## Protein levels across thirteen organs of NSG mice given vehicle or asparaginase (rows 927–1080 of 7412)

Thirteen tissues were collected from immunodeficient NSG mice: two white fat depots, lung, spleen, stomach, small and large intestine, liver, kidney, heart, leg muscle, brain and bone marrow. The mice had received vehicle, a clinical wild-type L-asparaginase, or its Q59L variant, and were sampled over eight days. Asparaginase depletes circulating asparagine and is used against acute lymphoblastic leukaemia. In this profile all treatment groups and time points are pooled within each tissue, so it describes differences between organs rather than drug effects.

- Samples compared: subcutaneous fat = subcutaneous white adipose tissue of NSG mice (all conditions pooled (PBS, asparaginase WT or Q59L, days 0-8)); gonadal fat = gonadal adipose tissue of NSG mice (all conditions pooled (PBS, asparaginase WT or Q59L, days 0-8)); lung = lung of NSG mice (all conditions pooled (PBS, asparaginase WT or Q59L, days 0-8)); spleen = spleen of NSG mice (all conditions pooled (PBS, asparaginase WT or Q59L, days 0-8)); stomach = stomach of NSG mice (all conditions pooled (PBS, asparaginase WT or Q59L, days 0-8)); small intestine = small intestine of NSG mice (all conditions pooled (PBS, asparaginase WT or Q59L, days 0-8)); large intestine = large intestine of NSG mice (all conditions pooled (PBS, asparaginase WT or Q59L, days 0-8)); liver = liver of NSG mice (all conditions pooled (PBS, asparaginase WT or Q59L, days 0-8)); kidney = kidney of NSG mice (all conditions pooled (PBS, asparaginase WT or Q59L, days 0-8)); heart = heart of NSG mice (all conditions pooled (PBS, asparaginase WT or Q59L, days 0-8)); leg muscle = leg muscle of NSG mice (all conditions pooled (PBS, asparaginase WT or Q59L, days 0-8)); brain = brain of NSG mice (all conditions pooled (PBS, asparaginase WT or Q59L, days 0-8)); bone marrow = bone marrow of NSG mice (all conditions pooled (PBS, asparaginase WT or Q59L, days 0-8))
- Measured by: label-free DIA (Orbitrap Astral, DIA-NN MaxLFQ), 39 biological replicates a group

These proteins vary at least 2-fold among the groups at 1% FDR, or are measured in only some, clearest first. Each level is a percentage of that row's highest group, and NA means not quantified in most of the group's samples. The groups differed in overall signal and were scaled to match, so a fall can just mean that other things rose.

| gene | description | subcutaneous fat | gonadal fat | lung | spleen | stomach | small intestine | large intestine | liver | kidney | heart | leg muscle | brain | bone marrow |
| --- | --- | --- | --- | --- | --- | --- | --- | --- | --- | --- | --- | --- | --- | --- |
| Tfrc | Transferrin receptor protein 1 | 8 | 7 | 12 | 100 | 12 | 15 | 18 | 5 | 7 | 12 | 8 | 17 | 93 |
| Srcin1 | SRC kinase signaling inhibitor 1 | NA | NA | 5 | NA | 5 | NA | 5 | NA | 8 | NA | NA | 100 | NA |
| Scrn3 | Secernin-3 | 12 | 12 | 12 | 11 | 6 | 5 | 7 | 19 | 19 | 37 | 100 | 22 | 15 |
| Serpina1a/Serpina1c | Alpha-1-antitrypsin 1-1 | 100 | 63 | 30 | 24 | 9 | 6 | 8 | 33 | 25 | 69 | 33 | 5 | 39 |
| Scd1 | Acyl-CoA desaturase 1 | 100 | 97 | 8 | NA | NA | NA | NA | 11 | NA | NA | NA | NA | 5 |
| Adgrg2 | Adhesion G-protein coupled receptor G2 | 8 | 14 | NA | NA | 5 | NA | 5 | NA | NA | 100 | NA | 18 | NA |
| Dusp29 | Dual specificity phosphatase 29 | NA | NA | NA | NA | NA | NA | NA | NA | NA | NA | 100 | NA | 4 |
| Suox | Sulfite oxidase, mitochondrial | 19 | 16 | 6 | 6 | 24 | 5 | 15 | 100 | 63 | 55 | 39 | 7 | 6 |
| Rtn4ip1 | NAD(P)H oxidoreductase RTN4IP1, mitochondrial | 13 | 12 | 5 | 5 | 15 | 16 | 12 | 18 | 43 | 100 | 25 | 14 | 5 |
| Samhd1 | Deoxynucleoside triphosphate triphosphohydrolase SAMHD1 | 67 | 36 | 100 | 67 | 21 | 49 | 29 | 13 | 11 | 11 | 18 | 5 | 43 |
| Pbld1 | Phenazine biosynthesis-like domain-containing protein 1 | NA | NA | NA | NA | 5 | NA | 5 | 69 | 100 | NA | NA | NA | NA |
| Sucla2 | Succinate--CoA ligase [ADP-forming] subunit beta, mitochondrial | 13 | 13 | 6 | 5 | 17 | 14 | 10 | 20 | 30 | 100 | 48 | 34 | 6 |
| Ppa2 | Inorganic pyrophosphatase 2, mitochondrial | 17 | 16 | 14 | 6 | 20 | 12 | 33 | 21 | 90 | 100 | 20 | 24 | 5 |
| L1cam | Neural cell adhesion molecule L1 | 11 | 6 | 5 | 5 | 14 | 27 | 42 | NA | 15 | 10 | NA | 100 | 6 |
| Ap2m1 | AP-2 complex subunit mu | 19 | 18 | 27 | 28 | 13 | 6 | 10 | 11 | 16 | 7 | 5 | 100 | 27 |
| Aldh9a1 | 4-trimethylaminobutyraldehyde dehydrogenase | 34 | 37 | 17 | 21 | 21 | 55 | 18 | 82 | 100 | 10 | 5 | 16 | 21 |
| Amd2/Amd1 | S-adenosylmethionine decarboxylase proenzyme 2 | NA | NA | NA | NA | NA | NA | NA | NA | NA | NA | 100 | 5 | 9 |
| Podxl | Podocalyxin | 14 | 15 | 100 | 9 | 11 | 10 | 11 | 7 | 43 | 33 | NA | 5 | NA |
| Gc | Vitamin D-binding protein | 100 | 68 | 23 | 10 | 11 | 11 | 9 | 55 | 43 | 62 | 47 | 5 | 16 |
| Galnt7 | N-acetylgalactosaminyltransferase 7 | 5 | 7 | 8 | 7 | 35 | 29 | 100 | 5 | 8 | NA | NA | NA | 7 |
| Iqgap1 | Ras GTPase-activating-like protein IQGAP1 | 23 | 23 | 100 | 68 | 42 | 22 | 47 | 9 | 19 | 9 | 9 | 5 | 68 |
| Cyp2d26 | Cytochrome P450 2D26 | NA | NA | NA | NA | NA | 20 | NA | 100 | 5 | NA | NA | NA | NA |
| Psat1 | Phosphoserine aminotransferase | 49 | 100 | 7 | 22 | 14 | 10 | 12 | 5 | 10 | 6 | 10 | 72 | 39 |
| Atp6v1a | V-type proton ATPase catalytic subunit A | 12 | 12 | 15 | 8 | 10 | 7 | 9 | 5 | 61 | 5 | 6 | 100 | 13 |
| Agps | Alkyldihydroxyacetonephosphate synthase, peroxisomal | 13 | 13 | 15 | 10 | 13 | 8 | 9 | 6 | 100 | 9 | 5 | 8 | 18 |
| Hk2 | Hexokinase-2 | 31 | 30 | 10 | 8 | 10 | 11 | 20 | NA | NA | 100 | 99 | 5 | 19 |
| Mug1 | Murinoglobulin-1 | 100 | 72 | 38 | 20 | 10 | 7 | 5 | 39 | 40 | 58 | 29 | 8 | 40 |
| Myo5a | Unconventional myosin-Va | 7 | 6 | 11 | 5 | 12 | 15 | 8 | NA | 9 | NA | NA | 100 | 8 |
| Plcg2 | 1-phosphatidylinositol 4,5-bisphosphate phosphodiesterase gamma-2 | 10 | 10 | 23 | 68 | 16 | 19 | 9 | 10 | 16 | 15 | NA | 5 | 100 |
| Phka1 | Phosphorylase b kinase regulatory subunit alpha, skeletal muscle isoform | 7 | 5 | 7 | NA | 7 | NA | 5 | 9 | NA | 8 | 100 | 12 | 12 |
| Ap3b2 | AP-3 complex subunit beta-2 | 7 | 5 | NA | NA | 8 | NA | 7 | NA | NA | NA | NA | 100 | NA |
| Dsp | Desmoplakin | 8 | 10 | 15 | 8 | 70 | 42 | 37 | 15 | 5 | 100 | 78 | NA | 8 |
| Ca2 | Carbonic anhydrase 2 | 43 | 48 | 73 | 86 | 88 | 5 | 80 | 29 | 72 | 99 | 24 | 69 | 100 |
| Uqcr10 | Cytochrome b-c1 complex subunit 9 | 16 | 13 | 11 | 6 | 26 | 24 | 21 | 23 | 36 | 100 | 47 | 33 | 5 |
| Slc25a24 | Mitochondrial adenyl nucleotide antiporter SLC25A24 | 21 | 16 | 24 | 28 | 36 | 44 | 100 | NA | 5 | 9 | NA | 8 | 24 |
| Q91V76 | Ester hydrolase C11orf54 homolog | 46 | 52 | 6 | 9 | 8 | 10 | 23 | 39 | 100 | 5 | 8 | 6 | 7 |
| Itga1 | Integrin alpha-1 | 24 | 19 | 100 | 43 | 83 | 13 | 53 | 13 | 25 | 15 | 9 | 5 | 10 |
| Pld3 | 5'-3' exonuclease PLD3 | 8 | 7 | 8 | 100 | 27 | NA | 8 | 25 | 6 | 6 | 5 | 53 | 86 |
| Stmn1 | Stathmin | 9 | 6 | 19 | 15 | 8 | 48 | 24 | 5 | 19 | 13 | 5 | 100 | 22 |
| Ldha | L-lactate dehydrogenase A chain | 13 | 13 | 5 | 7 | 7 | 10 | 9 | 8 | 10 | 19 | 100 | 6 | 11 |
| Sqor | Sulfide:quinone oxidoreductase, mitochondrial | 19 | 18 | 29 | 16 | 43 | 17 | 100 | 17 | 26 | 15 | 6 | 5 | 15 |
| Hck | Tyrosine-protein kinase HCK | 19 | 13 | 32 | 100 | 11 | 14 | 10 | 14 | NA | NA | NA | 5 | 89 |
| Cldn2 | Claudin-2 | NA | NA | NA | NA | NA | NA | 5 | NA | 13 | NA | 100 | 12 | NA |
| Akr1c13 | Aldo-keto reductase family 1 member C13 | 12 | 24 | 7 | 17 | 46 | 64 | 85 | 100 | 10 | 5 | NA | NA | 12 |
| Isoc2a | Isochorismatase domain-containing protein 2A | 25 | 38 | 5 | 19 | NA | NA | NA | 100 | NA | 83 | 38 | 37 | 11 |
| Lrrc20 | Leucine-rich repeat-containing protein 20 | NA | 5 | 10 | 8 | 9 | NA | 7 | NA | NA | 13 | 100 | 7 | 13 |
| Acox3 | Peroxisomal acyl-coenzyme A oxidase 3 | 12 | 20 | 10 | 9 | 7 | 10 | 8 | 9 | 100 | 17 | 8 | 5 | 8 |
| Mtnd1 | NADH-ubiquinone oxidoreductase chain 1 | 10 | 14 | 6 | 6 | 19 | 5 | 15 | 8 | 12 | 100 | 35 | 40 | 6 |
| Ap2a1 | AP-2 complex subunit alpha-1 | 9 | 9 | 17 | 19 | 12 | 6 | 10 | 9 | 7 | 5 | 5 | 100 | 17 |
| Rab3d | Ras-related protein Rab-3D | 14 | 13 | 10 | 5 | 30 | 13 | 23 | NA | NA | NA | NA | 100 | 9 |
| Hspg2 | Basement membrane-specific heparan sulfate proteoglycan core protein | 67 | 82 | 100 | 15 | 53 | 13 | 26 | 13 | 34 | 93 | 33 | 8 | 5 |
| P4hb | Protein disulfide-isomerase | 25 | 24 | 16 | 12 | 29 | 26 | 32 | 100 | 36 | 12 | 30 | 5 | 17 |
| Ahsg | Alpha-2-HS-glycoprotein | 100 | 69 | 42 | 13 | 10 | 13 | 13 | 38 | 16 | 41 | 43 | 5 | 19 |
| Klhl40 | Kelch-like protein 40 | NA | NA | NA | NA | NA | NA | NA | NA | NA | 17 | 100 | NA | 5 |
| Syt2 | Synaptotagmin-2 | NA | NA | NA | NA | NA | NA | 5 | NA | NA | NA | NA | 100 | NA |
| Sod1 | Superoxide dismutase [Cu-Zn] | 42 | 34 | 8 | 29 | 7 | 10 | 5 | 100 | 55 | 21 | 26 | 16 | 28 |
| Fads3 | Fatty acid desaturase 3 | 60 | 100 | 53 | 10 | 34 | NA | 10 | NA | 28 | 17 | NA | 11 | 5 |
| Mcm5 | DNA replication licensing factor MCM5 | NA | 5 | 9 | 73 | 11 | 12 | 21 | NA | 6 | NA | NA | NA | 100 |
| C1galt1 | Glycoprotein-N-acetylgalactosamine 3-beta-galactosyltransferase 1 | NA | NA | 12 | 7 | 30 | 37 | 100 | 10 | 5 | NA | NA | NA | 9 |
| Hsd11b1 | 11-beta-hydroxysteroid dehydrogenase 1 | 97 | 46 | 44 | 24 | 6 | 7 | 8 | 100 | 16 | 9 | 8 | 5 | 21 |
| Gfpt1 | Glutamine--fructose-6-phosphate aminotransferase [isomerizing] 1 | 6 | 7 | 8 | 10 | 20 | 24 | 100 | 5 | 7 | NA | NA | 5 | 8 |
| Clic1 | Chloride intracellular channel protein 1 | 23 | 25 | 37 | 58 | 44 | 33 | 54 | 13 | 100 | 24 | 10 | 5 | 60 |
| Prkcb | Protein kinase C beta type | 26 | 26 | 26 | 23 | 17 | 9 | 14 | NA | 5 | NA | NA | 100 | 17 |
| Atp1a1 | Sodium/potassium-transporting ATPase subunit alpha-1 | 6 | 5 | 15 | 9 | 23 | 28 | 48 | 7 | 66 | 37 | 9 | 100 | 6 |
| Hpx | Hemopexin | 100 | 63 | 15 | 20 | 6 | 5 | 6 | 24 | 24 | 34 | 47 | 6 | 41 |
| Stmn2 | Stathmin-2 | NA | 12 | NA | NA | 13 | NA | 23 | 5 | NA | NA | NA | 100 | NA |
| Pdlim2 | PDZ and LIM domain protein 2 | 9 | 10 | 100 | 25 | 17 | 14 | 9 | 5 | 58 | NA | NA | 7 | 7 |
| Glo1 | Lactoylglutathione lyase | 17 | 22 | 8 | 7 | 10 | 5 | 12 | 85 | 27 | 51 | 100 | 32 | 8 |
| Dnase2 | Deoxyribonuclease-2-alpha | 30 | 22 | 20 | 100 | 15 | NA | 9 | 16 | 9 | 12 | NA | 5 | 71 |
| Tsc22d1 | TSC22 domain family protein 1 | 47 | 54 | 29 | 8 | 37 | 53 | 75 | 25 | 79 | 50 | 19 | 100 | 5 |
| Wipf3 | WAS/WASL-interacting protein family member 3 | NA | 7 | 21 | NA | 8 | NA | 5 | 22 | NA | 21 | 15 | 100 | NA |
| Atp5mg | ATP synthase F(0) complex subunit g, mitochondrial | 6 | 7 | 6 | 6 | 12 | 14 | 8 | 17 | 19 | 100 | 31 | 30 | 5 |
| Dlst | Dihydrolipoyllysine-residue succinyltransferase component of 2-oxoglutarate dehydrogenase complex, mitochondrial | 11 | 10 | 5 | 6 | 12 | 15 | 9 | 16 | 29 | 100 | 48 | 20 | 6 |
| H1-5 | Histone H1.5 | 47 | 43 | 71 | 33 | 33 | 6 | 100 | 5 | 6 | 24 | 7 | 19 | 15 |
| Steap4 | Metalloreductase STEAP4 | 67 | 100 | 5 | NA | NA | NA | NA | 15 | NA | 8 | 11 | NA | 7 |
| Echs1 | Enoyl-CoA hydratase, mitochondrial | 32 | 33 | 12 | 5 | 27 | 8 | 12 | 34 | 41 | 100 | 15 | 13 | 5 |
| Atl1 | Atlastin-1 | 6 | 5 | 5 | NA | 7 | NA | 7 | NA | NA | NA | NA | 100 | NA |
| Coasy | Bifunctional coenzyme A synthase | 31 | 37 | 7 | 8 | 14 | 15 | 9 | 55 | 100 | 7 | 5 | 13 | 8 |
| Ncs1 | Neuronal calcium sensor 1 | NA | NA | NA | NA | 7 | NA | 5 | NA | NA | NA | NA | 100 | 34 |
| Pdk2 | [Pyruvate dehydrogenase (acetyl-transferring)] kinase isozyme 2, mitochondrial | 24 | 29 | 13 | 5 | 29 | NA | 15 | 16 | 30 | 100 | 75 | 52 | 9 |
| Napg | Gamma-soluble NSF attachment protein | 17 | 15 | 10 | 7 | 11 | 8 | 11 | 13 | 16 | 11 | 15 | 100 | 5 |
| Gpi | Glucose-6-phosphate isomerase | 15 | 16 | 10 | 7 | 15 | 11 | 15 | 5 | 13 | 42 | 100 | 28 | 21 |
| Eci3 | Enoyl-CoA delta isomerase 3, peroxisomal | 8 | 10 | NA | NA | NA | 5 | NA | NA | 100 | NA | NA | NA | NA |
| Prph | Peripherin | 100 | 8 | 5 | 12 | 47 | 53 | 94 | NA | 9 | 28 | 20 | 9 | NA |
| Baiap2 | BAR/IMD domain-containing adapter protein 2 | 9 | 10 | 18 | 5 | 24 | NA | 7 | 19 | 23 | NA | NA | 100 | 6 |
| Cst3 | Cystatin-C | 32 | 31 | 16 | 11 | 47 | 10 | 25 | 5 | 18 | 90 | 71 | 100 | 18 |
| Tjp1 | Tight junction protein 1 | 22 | 24 | 100 | 8 | 22 | 27 | 21 | 32 | 26 | 22 | 14 | 18 | 5 |
| Gbp2 | Guanylate-binding protein 2 | 91 | 79 | 100 | 75 | 46 | 40 | 43 | 12 | 10 | 11 | 11 | 5 | 22 |
| Aspa | Aspartoacylase | 43 | 41 | 8 | 7 | 8 | 18 | 6 | 10 | 100 | 5 | 26 | 49 | NA |
| Fam136a | Protein FAM136A | 21 | 25 | 12 | 5 | 28 | NA | 26 | 67 | 34 | 100 | 28 | 30 | 7 |
| Kif21a | Kinesin-like protein KIF21A | 10 | 8 | 12 | 6 | 20 | 34 | 16 | 17 | 18 | 14 | 14 | 100 | 5 |
| Itga3 | Integrin alpha-3 | 7 | 11 | 100 | 12 | 20 | 15 | 18 | 5 | 30 | 6 | NA | 7 | NA |
| Acad11 | Acyl-CoA dehydrogenase family member 11 | 75 | 100 | 5 | 7 | 11 | 17 | 12 | 56 | 89 | 34 | 10 | 6 | 11 |
| Elane | Neutrophil elastase | NA | NA | 6 | 10 | NA | NA | NA | NA | NA | NA | NA | NA | 100 |
| Cyrib | CYFIP-related Rac1 interactor B | 15 | 17 | 29 | 57 | 12 | 11 | 11 | 6 | 6 | 9 | 13 | 100 | 56 |
| Nenf | Neudesin | 30 | 30 | 9 | 6 | 12 | 9 | 15 | 14 | 23 | 34 | 100 | 17 | 6 |
| Echdc1 | Ethylmalonyl-CoA decarboxylase | 100 | 94 | 7 | 6 | 12 | 7 | 8 | 15 | 13 | 10 | 7 | 13 | 6 |
| Naip1 | Baculoviral IAP repeat-containing protein 1a | 11 | 12 | 25 | 16 | 15 | 13 | 16 | 9 | 18 | 6 | 7 | 100 | 13 |
| Spta1 | Spectrin alpha chain, erythrocytic 1 | 32 | 35 | 70 | 93 | 6 | 12 | 6 | 35 | 54 | 53 | 16 | 12 | 100 |
| Rps17 | Small ribosomal subunit protein eS17 | 7 | 6 | NA | 77 | 31 | NA | 14 | 22 | NA | 16 | 25 | 27 | 100 |
| Rasip1 | Ras-interacting protein 1 | 28 | 24 | 100 | 20 | 10 | 9 | 6 | 15 | 15 | 20 | 21 | 6 | 13 |
| Hibch | 3-hydroxyisobutyryl-CoA hydrolase, mitochondrial | 34 | 44 | 8 | 7 | 24 | 6 | 11 | 24 | 27 | 100 | 35 | 13 | 9 |
| Hdhd3 | Haloacid dehalogenase-like hydrolase domain-containing protein 3 | 33 | 34 | 10 | 7 | 24 | 12 | 32 | 100 | 49 | 16 | 9 | 30 | 6 |
| Rrm1 | Ribonucleoside-diphosphate reductase large subunit | 8 | 9 | 18 | 84 | 13 | 14 | 13 | 9 | 7 | 8 | 10 | 6 | 100 |
| Mix23 | Protein MIX23 | 14 | 14 | 9 | 6 | 23 | 21 | 29 | 79 | 72 | 100 | 30 | 14 | 8 |
| Tuba4a | Tubulin alpha-4A chain | 14 | 15 | 28 | 26 | 20 | 6 | 15 | 14 | 15 | 14 | 12 | 100 | 21 |
| Asl | Argininosuccinate lyase | 12 | 15 | 12 | 9 | 12 | 7 | 16 | 100 | 74 | 6 | 8 | 9 | 9 |
| Ryr1 | Ryanodine receptor 1 | 16 | 11 | 11 | NA | NA | NA | 15 | NA | NA | NA | 100 | 6 | 9 |
| Plbd1 | Phospholipase B-like 1 | 14 | 21 | 13 | 100 | 10 | 16 | 21 | 22 | 7 | 6 | 7 | NA | 56 |
| Cyp2d22 | Cytochrome P450 | 16 | 24 | 40 | 8 | 12 | 19 | 14 | 100 | 16 | 11 | NA | 20 | 6 |
| Cox4i1 | Cytochrome c oxidase subunit 4 isoform 1, mitochondrial | 14 | 14 | 7 | 6 | 26 | 9 | 16 | 13 | 25 | 100 | 30 | 28 | 6 |
| Ptbp3 | Polypyrimidine tract-binding protein 3 | 21 | 24 | 25 | 89 | 21 | 26 | 26 | 26 | 17 | 10 | NA | 6 | 100 |
| Aacs | Acetoacetyl-CoA synthetase | 88 | 100 | 7 | 9 | 19 | 16 | 29 | 23 | 31 | 6 | 8 | 10 | 18 |
| Itga8 | Integrin alpha-8 | 7 | 6 | 100 | 21 | 15 | 10 | 7 | 6 | 8 | NA | NA | NA | NA |
| Caskin1 | Caskin-1 | NA | NA | NA | NA | 5 | NA | 3 | NA | NA | NA | NA | 100 | NA |
| Dpysl3 | Dihydropyrimidinase-related protein 3 | 38 | 24 | 49 | 38 | 43 | 15 | 55 | 6 | 9 | 27 | 18 | 100 | 16 |
| Snrpd3 | Small nuclear ribonucleoprotein Sm D3 | 33 | 36 | 6 | 82 | 27 | NA | 29 | 21 | 12 | 34 | 29 | 42 | 100 |
| Aak1 | AP2-associated protein kinase 1 | 9 | 10 | 19 | 12 | 13 | 6 | 12 | 6 | 18 | 9 | 6 | 100 | 9 |
| Cmya5 | Cardiomyopathy-associated protein 5 | NA | NA | NA | NA | NA | NA | NA | NA | NA | 31 | 100 | NA | 6 |
| Capzb | F-actin-capping protein subunit beta | 26 | 24 | 19 | 37 | 28 | 6 | 27 | 12 | 19 | 36 | 100 | 33 | 37 |
| Apbb1ip | Amyloid beta A4 precursor protein-binding family B member 1-interacting protein | 19 | 15 | 26 | 92 | 8 | 14 | 9 | 13 | 6 | NA | NA | 6 | 100 |
| Misp3 | MISP family member 3 | NA | NA | 71 | NA | 6 | NA | NA | NA | 100 | NA | NA | NA | NA |
| Smchd1 | Structural maintenance of chromosomes flexible hinge domain-containing protein 1 | 7 | 6 | 11 | 20 | 8 | 13 | 8 | 6 | 6 | 9 | 100 | 7 | 27 |
| Otc | Ornithine transcarbamylase, mitochondrial | NA | NA | NA | NA | NA | 12 | 6 | 100 | NA | NA | NA | NA | NA |
| Pnpla2 | Patatin-like phospholipase domain-containing protein 2 | 93 | 100 | 8 | 37 | 6 | NA | 8 | NA | 38 | NA | NA | NA | 13 |
| Prorsd1 | Prolyl-tRNA synthetase associated domain-containing protein 1 | 27 | 27 | 14 | 22 | 20 | 6 | 24 | 31 | 29 | 44 | 100 | 6 | 22 |
| Gnb1 | Guanine nucleotide-binding protein G(I)/G(S)/G(T) subunit beta-1 | 40 | 49 | 15 | 23 | 14 | NA | 11 | 6 | 7 | 21 | 12 | 100 | 16 |
| Rap1gds1 | Rap1 GTPase-GDP dissociation stimulator 1 | 12 | 12 | 14 | 17 | 13 | 9 | 12 | 6 | 7 | 6 | 10 | 100 | 10 |
| Hsdl2 | Hydroxysteroid dehydrogenase-like protein 2 | 36 | 51 | 6 | 6 | 18 | 16 | 8 | 24 | 25 | 100 | 15 | 10 | 6 |
| Hal | Histidine ammonia-lyase | 68 | 19 | NA | NA | 6 | NA | 6 | 100 | NA | NA | 22 | NA | 8 |
| Macroh2a1 | Core histone macro-H2A.1 | 40 | 43 | 100 | 6 | 41 | 38 | 44 | 40 | 40 | 21 | 13 | 41 | 6 |
| Olfm1 | Noelin | NA | 6 | NA | NA | NA | NA | NA | NA | NA | NA | NA | 100 | NA |
| Tpmt | Thiopurine S-methyltransferase | 19 | 28 | 6 | 13 | 38 | 6 | 31 | 100 | 96 | 7 | 10 | 10 | 9 |
| Fahd2a | Oxaloacetate tautomerase Fahd2a, mitochondrial | 31 | 31 | 14 | 6 | 16 | 12 | 16 | 23 | 78 | 100 | 49 | 50 | 7 |
| Rras2 | Ras-related protein R-Ras2 | 64 | 56 | 100 | 29 | 40 | 39 | 44 | 17 | 67 | 98 | 27 | 34 | 6 |
| Pcp4l1 | Purkinje cell protein 4-like protein 1 | 9 | 6 | 11 | NA | 51 | 17 | 70 | 11 | 7 | 100 | 14 | 84 | NA |
| Ugt2a3 | UDP-glucuronosyltransferase 2A3 | NA | NA | NA | NA | 6 | 26 | NA | 100 | NA | NA | NA | NA | NA |
| Thnsl2 | Threonine synthase-like 2 | 15 | 15 | 12 | NA | 27 | 18 | 9 | 60 | 100 | NA | NA | 6 | NA |
| Aimp2 | Aminoacyl tRNA synthase complex-interacting multifunctional protein 2 | 12 | 23 | 38 | 91 | 28 | 16 | 14 | 19 | 6 | 33 | 53 | 34 | 100 |
| Syt7 | Synaptotagmin-7 | NA | NA | 6 | NA | 11 | NA | 8 | NA | NA | NA | NA | 100 | NA |
| Hdgfl3 | Hepatoma-derived growth factor-related protein 3 | 33 | 25 | 48 | 13 | 28 | 40 | 38 | 9 | 24 | 34 | 19 | 100 | 6 |
| Tubb4b | Tubulin beta-4B chain | 18 | 19 | 32 | 32 | 22 | 6 | 15 | 7 | 13 | 15 | 15 | 100 | 28 |
| Agmat | Guanidino acid hydrolase, mitochondrial | NA | NA | NA | NA | NA | 26 | NA | 100 | 6 | NA | NA | NA | NA |
| Rpl12 | Large ribosomal subunit protein uL11 | 39 | 38 | 39 | 84 | 65 | 6 | 60 | 86 | 35 | 29 | 22 | 24 | 100 |
| Hrg | Histidine-rich glycoprotein | 100 | 60 | 28 | 14 | 12 | 11 | 8 | 85 | 31 | 56 | 50 | 6 | 24 |
| Rpl3 | Large ribosomal subunit protein uL3 | 36 | 45 | 54 | 93 | 56 | 75 | 67 | 85 | 64 | 14 | 6 | 32 | 100 |
| Mthfsl | 5-formyltetrahydrofolate cyclo-ligase | 34 | 36 | 34 | 17 | 26 | NA | 20 | 100 | 69 | 10 | NA | 6 | 18 |
| Sun2 | SUN domain-containing protein 2 | 15 | 14 | 36 | 21 | 16 | 9 | 14 | 6 | 6 | 12 | 13 | 12 | 100 |
| Cpox | Oxygen-dependent coproporphyrinogen-III oxidase, mitochondrial | 6 | 6 | 12 | 100 | 34 | 13 | 21 | 63 | 76 | 40 | 22 | 13 | 88 |
| Lgals12 | Galectin-12 | 73 | 100 | NA | NA | 10 | NA | 6 | NA | NA | NA | NA | NA | NA |
| Hmcn2 | Hemicentin-2 | 6 | NA | 6 | NA | 9 | 8 | 13 | NA | NA | 100 | 34 | NA | NA |
| Sirt5 | NAD-dependent protein deacylase sirtuin-5, mitochondrial | 9 | 10 | 8 | 6 | 10 | 7 | 11 | 23 | 17 | 100 | 22 | 15 | 6 |
| Sgtb | Small glutamine-rich tetratricopeptide repeat-containing protein beta | 8 | 6 | 8 | NA | NA | NA | 6 | NA | 10 | NA | NA | 100 | NA |
| Ltc4s | Leukotriene C4 synthase | 70 | 100 | 6 | NA | NA | NA | NA | NA | NA | NA | NA | NA | NA |